Day and night plasma polar metabolites in db/db diabetic and db/m control mice (HILIC, negative mode)

Male mice aged 10 months were sampled at ZT5, mid light phase, and ZT17, mid dark phase when mice feed. Leptin-receptor-deficient db/db mice develop obesity and type 2 diabetes, while heterozygous db/m mice are lean controls. EDTA plasma from cardiac puncture was analysed by untargeted hydrophilic interaction chromatography with mass spectrometry.

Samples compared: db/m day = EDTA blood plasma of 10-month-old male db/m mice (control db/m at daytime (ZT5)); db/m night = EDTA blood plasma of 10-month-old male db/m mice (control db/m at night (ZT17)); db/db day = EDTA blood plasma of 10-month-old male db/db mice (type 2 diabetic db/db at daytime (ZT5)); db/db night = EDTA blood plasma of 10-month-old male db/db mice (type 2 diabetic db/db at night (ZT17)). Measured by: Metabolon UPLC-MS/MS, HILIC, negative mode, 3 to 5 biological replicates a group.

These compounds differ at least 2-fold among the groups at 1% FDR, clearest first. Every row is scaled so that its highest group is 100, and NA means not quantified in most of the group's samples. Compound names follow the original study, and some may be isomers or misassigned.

name	db/m day	db/m night	db/db day	db/db night
Ribose	3	31	16	100
Fructose	8	15	41	100
Mannitol or Sorbitol	31	12	100	27
Gluconic acid	12	13	100	63
Caffeic acid sulfate	13	41	43	100
Tricarballylic acid	17	100	54	78
Pimelic acid	18	43	64	100
3-Methylglutaric acid or 2-Methylglutaric acid	20	75	57	100
Itaconic acid	22	26	93	100
Quinic acid	17	81	61	100
Arabonic acid or Xylonic acid	23	23	51	100
Glucose	30	36	89	100
Ethylmalonic acid	42	35	100	94

Glucose is higher in db/db than db/m plasma at both times, matching their hyperglycaemia. Mannitol or sorbitol, which cannot be told apart here, is highest in db/db mice in the day; sorbitol is made from glucose by aldose reductase when glucose is high. Fructose and ribose reach their highest levels in db/db mice at night.